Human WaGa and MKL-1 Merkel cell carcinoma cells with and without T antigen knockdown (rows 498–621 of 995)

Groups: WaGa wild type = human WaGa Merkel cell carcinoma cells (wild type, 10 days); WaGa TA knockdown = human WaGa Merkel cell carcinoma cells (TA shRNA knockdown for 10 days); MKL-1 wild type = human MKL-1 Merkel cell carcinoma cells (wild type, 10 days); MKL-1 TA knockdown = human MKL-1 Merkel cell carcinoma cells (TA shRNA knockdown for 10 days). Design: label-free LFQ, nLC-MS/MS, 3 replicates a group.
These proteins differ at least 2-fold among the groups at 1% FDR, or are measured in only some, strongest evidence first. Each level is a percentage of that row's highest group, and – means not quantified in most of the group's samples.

- Cytochrome c oxidase subunit 4 isoform 1, mitochondrial (COX4I1) [P13073]	WaGa wild type = 100, WaGa TA knockdown = 84, MKL-1 wild type = 52, MKL-1 TA knockdown = 39
- Lamin-B1 (LMNB1) [P20700]	WaGa wild type = 48, WaGa TA knockdown = 56, MKL-1 wild type = 89, MKL-1 TA knockdown = 100
- Fatty acyl-CoA reductase 1 (FAR1) [Q8WVX9]	WaGa wild type = 36, WaGa TA knockdown = 44, MKL-1 wild type = 100, MKL-1 TA knockdown = 50
- Cytoskeleton-associated protein 5 (CKAP5) [Q14008]	WaGa wild type = 63, WaGa TA knockdown = 47, MKL-1 wild type = 100, MKL-1 TA knockdown = 68
- Centromere/kinetochore protein zw10 homolog (ZW10) [O43264]	WaGa wild type = 59, WaGa TA knockdown = 41, MKL-1 wild type = 97, MKL-1 TA knockdown = 100
- Ragulator complex protein LAMTOR1 (LAMTOR1) [Q6IAA8]	WaGa wild type = 44, WaGa TA knockdown = 52, MKL-1 wild type = 100, MKL-1 TA knockdown = 71
- RNA-binding protein 15 (RBM15) [Q96T37]	WaGa wild type = 78, WaGa TA knockdown = 100, MKL-1 wild type = 42, MKL-1 TA knockdown = 57
- LON peptidase N-terminal domain and RING finger protein 2 (LONRF2) [Q1L5Z9]	WaGa wild type = 82, WaGa TA knockdown = 100, MKL-1 wild type = 62, MKL-1 TA knockdown = 41
- Band 4.1-like protein 3 (EPB41L3) [Q9Y2J2]	WaGa wild type = 99, WaGa TA knockdown = 100, MKL-1 wild type = 50, MKL-1 TA knockdown = 47
- Paralemmin-1 (PALM) [O75781]	WaGa wild type = 54, WaGa TA knockdown = 100, MKL-1 wild type = 37, MKL-1 TA knockdown = 42
- Mitochondrial import inner membrane translocase subunit Tim10 (TIMM10) [P62072]	WaGa wild type = 86, WaGa TA knockdown = 100, MKL-1 wild type = 39, MKL-1 TA knockdown = 37
- Histone acetyltransferase type B catalytic subunit (HAT1) [O14929]	WaGa wild type = 100, WaGa TA knockdown = 42, MKL-1 wild type = 70, MKL-1 TA knockdown = 68
- Serine/arginine-rich splicing factor 5 (SRSF5) [Q13243]	WaGa wild type = 74, WaGa TA knockdown = 100, MKL-1 wild type = 41, MKL-1 TA knockdown = 54
- Atlastin-1 (ATL1) [Q8WXF7]	WaGa wild type = 100, WaGa TA knockdown = 92, MKL-1 wild type = 40, MKL-1 TA knockdown = 36
- Protein Smaug homolog 2 (SAMD4B) [Q5PRF9]	WaGa wild type = 39, WaGa TA knockdown = 58, MKL-1 wild type = 100, MKL-1 TA knockdown = 96
- GDP-L-fucose synthase (GFUS) [Q13630]	WaGa wild type = 95, WaGa TA knockdown = 100, MKL-1 wild type = 44, MKL-1 TA knockdown = 44
- Mitochondrial inner membrane protein OXA1L (OXA1L) [Q15070]	WaGa wild type = 100, WaGa TA knockdown = 55, MKL-1 wild type = 49, MKL-1 TA knockdown = 38
- Inverted formin-2 (INF2) [Q27J81]	WaGa wild type = 73, WaGa TA knockdown = 42, MKL-1 wild type = 97, MKL-1 TA knockdown = 100
- Adenylosuccinate synthetase isozyme 2 (ADSS2) [P30520]	WaGa wild type = 62, WaGa TA knockdown = 40, MKL-1 wild type = 100, MKL-1 TA knockdown = 83
- Reticulophagy regulator 3 (RETREG3) [Q86VR2]	WaGa wild type = 38, WaGa TA knockdown = 42, MKL-1 wild type = 100, MKL-1 TA knockdown = 77
- Renin receptor (ATP6AP2) [O75787]	WaGa wild type = 64, WaGa TA knockdown = 100, MKL-1 wild type = 55, MKL-1 TA knockdown = 35
- Galectin-3 (LGALS3) [P17931]	WaGa wild type = 100, WaGa TA knockdown = 31, MKL-1 wild type = –, MKL-1 TA knockdown = –
- Prolyl 3-hydroxylase OGFOD1 (OGFOD1) [Q8N543]	WaGa wild type = 77, WaGa TA knockdown = 36, MKL-1 wild type = 88, MKL-1 TA knockdown = 100
- Ribonuclease H2 subunit C (RNASEH2C) [Q8TDP1]	WaGa wild type = 61, WaGa TA knockdown = 40, MKL-1 wild type = 100, MKL-1 TA knockdown = 89
- Grancalcin (GCA) [P28676]	WaGa wild type = 39, WaGa TA knockdown = 36, MKL-1 wild type = 100, MKL-1 TA knockdown = 95
- Alpha-globin transcription factor CP2 (TFCP2) [Q12800]	WaGa wild type = 38, WaGa TA knockdown = 55, MKL-1 wild type = 84, MKL-1 TA knockdown = 100
- Dynamin-1 (DNM1) [Q05193]	WaGa wild type = 72, WaGa TA knockdown = 44, MKL-1 wild type = 100, MKL-1 TA knockdown = 94
- Phosphopentomutase (PGM2) [Q96G03]	WaGa wild type = 71, WaGa TA knockdown = 100, MKL-1 wild type = 45, MKL-1 TA knockdown = 55
- Nucleobindin-2 (NUCB2) [P80303]	WaGa wild type = 100, WaGa TA knockdown = 51, MKL-1 wild type = 95, MKL-1 TA knockdown = 47
- Syntaxin-6 (STX6) [O43752]	WaGa wild type = 79, WaGa TA knockdown = 100, MKL-1 wild type = 35, MKL-1 TA knockdown = 42
- Nucleosome-remodeling factor subunit BPTF (BPTF) [Q12830]	WaGa wild type = 36, WaGa TA knockdown = 48, MKL-1 wild type = 75, MKL-1 TA knockdown = 100
- Dihydropyrimidinase-related protein 2 (DPYSL2) [Q16555]	WaGa wild type = 100, WaGa TA knockdown = 45, MKL-1 wild type = 84, MKL-1 TA knockdown = 90
- Transmembrane emp24 domain-containing protein 3 (TMED3) [Q9Y3Q3]	WaGa wild type = 100, WaGa TA knockdown = 48, MKL-1 wild type = 22, MKL-1 TA knockdown = –
- Maleylacetoacetate isomerase (GSTZ1) [O43708]	WaGa wild type = 61, WaGa TA knockdown = 100, MKL-1 wild type = 45, MKL-1 TA knockdown = 48
- Sin3 histone deacetylase corepressor complex component SDS3 (SUDS3) [Q9H7L9]	WaGa wild type = 100, WaGa TA knockdown = 45, MKL-1 wild type = 27, MKL-1 TA knockdown = 33
- Vesicle transport protein GOT1B (GOLT1B) [Q9Y3E0]	WaGa wild type = 33, WaGa TA knockdown = 39, MKL-1 wild type = 100, MKL-1 TA knockdown = 82
- Mothers against decapentaplegic homolog 4 (SMAD4) [Q13485]	WaGa wild type = 61, WaGa TA knockdown = 41, MKL-1 wild type = 100, MKL-1 TA knockdown = 92
- Zinc transporter 7 (SLC30A7) [Q8NEW0]	WaGa wild type = 100, WaGa TA knockdown = 49, MKL-1 wild type = 38, MKL-1 TA knockdown = 34
- E3 ubiquitin-protein ligase RNF167 (RNF167) [Q9H6Y7]	WaGa wild type = 66, WaGa TA knockdown = 100, MKL-1 wild type = 40, MKL-1 TA knockdown = 35
- FAST kinase domain-containing protein 4 (TBRG4) [Q969Z0]	WaGa wild type = 100, WaGa TA knockdown = 33, MKL-1 wild type = 90, MKL-1 TA knockdown = 44
- Catechol O-methyltransferase (COMT) [P21964]	WaGa wild type = 41, WaGa TA knockdown = 65, MKL-1 wild type = 82, MKL-1 TA knockdown = 100
- Vitamin K epoxide reductase complex subunit 1-like protein 1 (VKORC1L1) [Q8N0U8]	WaGa wild type = 36, WaGa TA knockdown = 39, MKL-1 wild type = 100, MKL-1 TA knockdown = 78
- Ribonuclease H2 subunit B (RNASEH2B) [Q5TBB1]	WaGa wild type = 73, WaGa TA knockdown = 42, MKL-1 wild type = 95, MKL-1 TA knockdown = 100
- Trifunctional enzyme subunit alpha, mitochondrial (HADHA) [P40939]	WaGa wild type = 100, WaGa TA knockdown = 99, MKL-1 wild type = 50, MKL-1 TA knockdown = 86
- Calretinin (CALB2) [P22676]	WaGa wild type = 58, WaGa TA knockdown = 100, MKL-1 wild type = 26, MKL-1 TA knockdown = –
- Putative lipid scramblase CLPTM1 (CLPTM1) [O96005]	WaGa wild type = 87, WaGa TA knockdown = 100, MKL-1 wild type = 45, MKL-1 TA knockdown = 38
- BRCA2-interacting transcriptional repressor EMSY (EMSY) [Q7Z589]	WaGa wild type = 42, WaGa TA knockdown = 50, MKL-1 wild type = 61, MKL-1 TA knockdown = 100
- Intermembrane lipid transfer protein VPS13C (VPS13C) [Q709C8]	WaGa wild type = 48, WaGa TA knockdown = 54, MKL-1 wild type = 100, MKL-1 TA knockdown = 96
- Peptidyl-prolyl cis-trans isomerase H (PPIH) [O43447]	WaGa wild type = 35, WaGa TA knockdown = 79, MKL-1 wild type = 100, MKL-1 TA knockdown = 93
- Heat shock 70 kDa protein 4 (HSPA4) [P34932]	WaGa wild type = 59, WaGa TA knockdown = 49, MKL-1 wild type = 91, MKL-1 TA knockdown = 100
- DnaJ homolog subfamily C member 11 (DNAJC11) [Q9NVH1]	WaGa wild type = 58, WaGa TA knockdown = 100, MKL-1 wild type = 42, MKL-1 TA knockdown = 44
- Nucleolar complex protein 4 homolog (NOC4L) [Q9BVI4]	WaGa wild type = 34, WaGa TA knockdown = 50, MKL-1 wild type = 100, MKL-1 TA knockdown = 84
- Mitochondrial glutamate carrier 1 (SLC25A22) [Q9H936]	WaGa wild type = 56, WaGa TA knockdown = 100, MKL-1 wild type = 47, MKL-1 TA knockdown = 55
- Methanethiol oxidase (SELENBP1) [Q13228]	WaGa wild type = 34, WaGa TA knockdown = 100, MKL-1 wild type = 62, MKL-1 TA knockdown = 80
- Pyruvate dehydrogenase E1 component subunit beta, mitochondrial (PDHB) [P11177]	WaGa wild type = 71, WaGa TA knockdown = 100, MKL-1 wild type = 46, MKL-1 TA knockdown = 53
- Mediator of RNA polymerase II transcription subunit 18 (MED18) [Q9BUE0]	WaGa wild type = 60, WaGa TA knockdown = 100, MKL-1 wild type = 34, MKL-1 TA knockdown = 43
- Triosephosphate isomerase (TPI1) [P60174]	WaGa wild type = 49, WaGa TA knockdown = 52, MKL-1 wild type = 76, MKL-1 TA knockdown = 100
- Spermine synthase (SMS) [P52788]	WaGa wild type = 50, WaGa TA knockdown = 43, MKL-1 wild type = 90, MKL-1 TA knockdown = 100
- Cytochrome c oxidase subunit 5B, mitochondrial (COX5B) [P10606]	WaGa wild type = 81, WaGa TA knockdown = 100, MKL-1 wild type = 46, MKL-1 TA knockdown = 36
- Small ribosomal subunit protein mS22 (MRPS22) [P82650]	WaGa wild type = 100, WaGa TA knockdown = 99, MKL-1 wild type = 70, MKL-1 TA knockdown = 47
- Kinetochore-associated protein 1 (KNTC1) [P50748]	WaGa wild type = 53, WaGa TA knockdown = 35, MKL-1 wild type = 100, MKL-1 TA knockdown = 87
- NADH-cytochrome b5 reductase 3 (CYB5R3) [P00387]	WaGa wild type = 48, WaGa TA knockdown = 67, MKL-1 wild type = 100, MKL-1 TA knockdown = 92
- Lysosomal alpha-glucosidase (GAA) [P10253]	WaGa wild type = 66, WaGa TA knockdown = 100, MKL-1 wild type = 46, MKL-1 TA knockdown = 58
- Very-long-chain enoyl-CoA reductase (TECR) [Q9NZ01]	WaGa wild type = 100, WaGa TA knockdown = 86, MKL-1 wild type = 47, MKL-1 TA knockdown = 43
- TBC1 domain family member 5 (TBC1D5) [Q92609]	WaGa wild type = 42, WaGa TA knockdown = 50, MKL-1 wild type = 98, MKL-1 TA knockdown = 100
- Ras-related protein Rab-2B (RAB2B) [Q8WUD1]	WaGa wild type = 100, WaGa TA knockdown = 72, MKL-1 wild type = 45, MKL-1 TA knockdown = 39
- Serine/threonine-protein kinase mTOR (MTOR) [P42345]	WaGa wild type = 43, WaGa TA knockdown = 51, MKL-1 wild type = 100, MKL-1 TA knockdown = 87
- ATP synthase mitochondrial F1 complex assembly factor 2 (ATPAF2) [Q8N5M1]	WaGa wild type = 71, WaGa TA knockdown = 100, MKL-1 wild type = 59, MKL-1 TA knockdown = 46
- Cytochrome b-c1 complex subunit 7 (UQCRB) [P14927]	WaGa wild type = 94, WaGa TA knockdown = 100, MKL-1 wild type = 63, MKL-1 TA knockdown = 46
- Glutamate--cysteine ligase catalytic subunit (GCLC) [P48506]	WaGa wild type = 100, WaGa TA knockdown = 49, MKL-1 wild type = 45, MKL-1 TA knockdown = 33
- Core-binding factor subunit beta (CBFB) [Q13951]	WaGa wild type = 32, WaGa TA knockdown = 44, MKL-1 wild type = 100, MKL-1 TA knockdown = 99
- Cold-inducible RNA-binding protein (CIRBP) [Q14011]	WaGa wild type = 59, WaGa TA knockdown = 100, MKL-1 wild type = 41, MKL-1 TA knockdown = 43
- Protein phosphatase methylesterase 1 (PPME1) [Q9Y570]	WaGa wild type = 44, WaGa TA knockdown = 51, MKL-1 wild type = 100, MKL-1 TA knockdown = 89
- Tyrosine--tRNA ligase, mitochondrial (YARS2) [Q9Y2Z4]	WaGa wild type = 28, WaGa TA knockdown = 45, MKL-1 wild type = 100, MKL-1 TA knockdown = 41
- Histone H1.0 (H1-0) [P07305]	WaGa wild type = 47, WaGa TA knockdown = 100, MKL-1 wild type = 56, MKL-1 TA knockdown = 68
- Xylulose kinase (XYLB) [O75191]	WaGa wild type = 100, WaGa TA knockdown = 94, MKL-1 wild type = 50, MKL-1 TA knockdown = 48
- Pyruvate carboxylase, mitochondrial (PC) [P11498]	WaGa wild type = 78, WaGa TA knockdown = 100, MKL-1 wild type = 48, MKL-1 TA knockdown = 49
- Serine/threonine-protein phosphatase 4 regulatory subunit 2 (PPP4R2) [Q9NY27]	WaGa wild type = 100, WaGa TA knockdown = 59, MKL-1 wild type = 28, MKL-1 TA knockdown = 45
- Tubulin beta-8 chain (TUBB8/TUBB8B) [Q3ZCM7]	WaGa wild type = 100, WaGa TA knockdown = 28, MKL-1 wild type = 59, MKL-1 TA knockdown = 37
- Serine/threonine-protein kinase 24 (STK24) [Q9Y6E0]	WaGa wild type = 68, WaGa TA knockdown = 48, MKL-1 wild type = 100, MKL-1 TA knockdown = 89
- Mitochondrial thiamine pyrophosphate carrier (SLC25A19) [Q9HC21]	WaGa wild type = 47, WaGa TA knockdown = 39, MKL-1 wild type = 81, MKL-1 TA knockdown = 100
- MAP kinase-activating death domain protein (MADD) [Q8WXG6]	WaGa wild type = 76, WaGa TA knockdown = 100, MKL-1 wild type = 65, MKL-1 TA knockdown = 41
- Cartilage-associated protein (CRTAP) [O75718]	WaGa wild type = 50, WaGa TA knockdown = 47, MKL-1 wild type = 100, MKL-1 TA knockdown = 89
- Glutamine amidotransferase-like class 1 domain-containing protein 3, mitochondrial (GATD3) [P0DPI2]	WaGa wild type = 64, WaGa TA knockdown = 100, MKL-1 wild type = 55, MKL-1 TA knockdown = 39
- Glutathione S-transferase omega-1 (GSTO1) [P78417]	WaGa wild type = 48, WaGa TA knockdown = 44, MKL-1 wild type = 100, MKL-1 TA knockdown = 85
- Cell division cycle protein 23 homolog (CDC23) [Q9UJX2]	WaGa wild type = 41, WaGa TA knockdown = 38, MKL-1 wild type = 100, MKL-1 TA knockdown = 91
- Prolyl 4-hydroxylase subunit alpha-1 (P4HA1) [P13674]	WaGa wild type = 36, WaGa TA knockdown = 37, MKL-1 wild type = 74, MKL-1 TA knockdown = 100
- Serine/threonine-protein kinase RIO2 (RIOK2) [Q9BVS4]	WaGa wild type = 39, WaGa TA knockdown = 26, MKL-1 wild type = 100, MKL-1 TA knockdown = 44
- Ubiquilin-2 (UBQLN2) [Q9UHD9]	WaGa wild type = 60, WaGa TA knockdown = 46, MKL-1 wild type = 100, MKL-1 TA knockdown = 95
- Constitutive coactivator of peroxisome proliferator-activated receptor gamma (FAM120B) [Q96EK7]	WaGa wild type = 51, WaGa TA knockdown = 100, MKL-1 wild type = 38, MKL-1 TA knockdown = 47
- Protein SCO1 homolog, mitochondrial (SCO1) [O75880]	WaGa wild type = 61, WaGa TA knockdown = 100, MKL-1 wild type = 34, MKL-1 TA knockdown = 39
- Tryptophan--tRNA ligase, cytoplasmic (WARS1) [P23381]	WaGa wild type = 93, WaGa TA knockdown = 100, MKL-1 wild type = 57, MKL-1 TA knockdown = 46
- Transmembrane 9 superfamily member 3 (TM9SF3) [Q9HD45]	WaGa wild type = 100, WaGa TA knockdown = 69, MKL-1 wild type = 55, MKL-1 TA knockdown = 48
- Double-stranded RNA-binding protein Staufen homolog 1 (STAU1) [O95793]	WaGa wild type = 100, WaGa TA knockdown = 84, MKL-1 wild type = 50, MKL-1 TA knockdown = 51
- Selenide, water dikinase 2 (SEPHS2) [Q99611]	WaGa wild type = 58, WaGa TA knockdown = 100, MKL-1 wild type = 43, MKL-1 TA knockdown = 42
- Protein CASP (CUX1) [Q13948]	WaGa wild type = 39, WaGa TA knockdown = 36, MKL-1 wild type = 63, MKL-1 TA knockdown = 100
- Tubulin-folding cofactor B (TBCB) [Q99426]	WaGa wild type = 99, WaGa TA knockdown = 100, MKL-1 wild type = 44, MKL-1 TA knockdown = 56
- Isocitrate dehydrogenase [NAD] subunit alpha, mitochondrial (IDH3A) [P50213]	WaGa wild type = 61, WaGa TA knockdown = 100, MKL-1 wild type = 47, MKL-1 TA knockdown = 53
- Lysosomal thioesterase PPT2 (PPT2) [Q9UMR5]	WaGa wild type = 100, WaGa TA knockdown = 89, MKL-1 wild type = 68, MKL-1 TA knockdown = 38
- Tubulin-specific chaperone C (TBCC) [Q15814]	WaGa wild type = 83, WaGa TA knockdown = 100, MKL-1 wild type = 68, MKL-1 TA knockdown = 45
- WD repeat-containing protein 36 (WDR36) [Q8NI36]	WaGa wild type = 40, WaGa TA knockdown = 61, MKL-1 wild type = 100, MKL-1 TA knockdown = 100
- RNA N(6)-adenosine-methyltransferase METTL16 (METTL16) [Q86W50]	WaGa wild type = 36, WaGa TA knockdown = 46, MKL-1 wild type = 55, MKL-1 TA knockdown = 100
- TAR DNA-binding protein 43 (TARDBP) [Q13148]	WaGa wild type = 81, WaGa TA knockdown = 100, MKL-1 wild type = 37, MKL-1 TA knockdown = 52
- Transgelin-3 (TAGLN3) [Q9UI15]	WaGa wild type = 77, WaGa TA knockdown = 47, MKL-1 wild type = 69, MKL-1 TA knockdown = 100
- Bifunctional UDP-N-acetylglucosamine 2-epimerase/N-acetylmannosamine kinase (GNE) [Q9Y223]	WaGa wild type = 43, WaGa TA knockdown = 56, MKL-1 wild type = 78, MKL-1 TA knockdown = 100
- Adenosine 5'-monophosphoramidase HINT1 (HINT1) [P49773]	WaGa wild type = 62, WaGa TA knockdown = 43, MKL-1 wild type = 100, MKL-1 TA knockdown = 100
- Ras-related protein Rab-1A (RAB1A) [P62820]	WaGa wild type = 32, WaGa TA knockdown = 34, MKL-1 wild type = 47, MKL-1 TA knockdown = 100
- Protein THEM6 (THEM6) [Q8WUY1]	WaGa wild type = 100, WaGa TA knockdown = 90, MKL-1 wild type = 62, MKL-1 TA knockdown = 49
- Glutathione S-transferase 3, mitochondrial (MGST3) [O14880]	WaGa wild type = 86, WaGa TA knockdown = 100, MKL-1 wild type = 48, MKL-1 TA knockdown = 41
- Endoribonuclease LACTB2 (LACTB2) [Q53H82]	WaGa wild type = 100, WaGa TA knockdown = 97, MKL-1 wild type = 57, MKL-1 TA knockdown = 47
- Protein transport protein Sec24A (SEC24A) [O95486]	WaGa wild type = 38, WaGa TA knockdown = 58, MKL-1 wild type = 100, MKL-1 TA knockdown = 97
- Phosphoribosylformylglycinamidine synthase (PFAS) [O15067]	WaGa wild type = 48, WaGa TA knockdown = 56, MKL-1 wild type = 87, MKL-1 TA knockdown = 100
- Proteasome activator complex subunit 2 (PSME2) [Q9UL46]	WaGa wild type = 38, WaGa TA knockdown = 62, MKL-1 wild type = 100, MKL-1 TA knockdown = 75
- Nuclear cap-binding protein subunit 3 (NCBP3) [Q53F19]	WaGa wild type = 45, WaGa TA knockdown = 100, MKL-1 wild type = 50, MKL-1 TA knockdown = 48
- Dihydrolipoyl dehydrogenase, mitochondrial (DLD) [P09622]	WaGa wild type = 97, WaGa TA knockdown = 100, MKL-1 wild type = 58, MKL-1 TA knockdown = 47
- Plakophilin-3 (PKP3) [Q9Y446]	WaGa wild type = 57, WaGa TA knockdown = 100, MKL-1 wild type = 44, MKL-1 TA knockdown = 45
- Beta-2-syntrophin (SNTB2) [Q13425]	WaGa wild type = 38, WaGa TA knockdown = 47, MKL-1 wild type = 73, MKL-1 TA knockdown = 100
- Coronin-2B (CORO2B) [Q9UQ03]	WaGa wild type = 30, WaGa TA knockdown = 100, MKL-1 wild type = –, MKL-1 TA knockdown = –
- Retinoid-binding protein 7 (RBP7) [Q96R05]	WaGa wild type = 100, WaGa TA knockdown = 45, MKL-1 wild type = 46, MKL-1 TA knockdown = 43
- Serine racemase (SRR) [Q9GZT4]	WaGa wild type = 100, WaGa TA knockdown = 67, MKL-1 wild type = 38, MKL-1 TA knockdown = 46
- tRNA (adenine(58)-N(1))-methyltransferase non-catalytic subunit TRM6 (TRMT6) [Q9UJA5]	WaGa wild type = 89, WaGa TA knockdown = 100, MKL-1 wild type = 48, MKL-1 TA knockdown = 54
- Peptidyl-prolyl cis-trans isomerase-like 4 (PPIL4) [Q8WUA2]	WaGa wild type = 100, WaGa TA knockdown = 89, MKL-1 wild type = 49, MKL-1 TA knockdown = 50
- NEDD8-conjugating enzyme Ubc12 (UBE2M) [P61081]	WaGa wild type = 91, WaGa TA knockdown = 100, MKL-1 wild type = 49, MKL-1 TA knockdown = 57
- Small subunit processome component 20 homolog (UTP20) [O75691]	WaGa wild type = 32, WaGa TA knockdown = 66, MKL-1 wild type = 100, MKL-1 TA knockdown = 74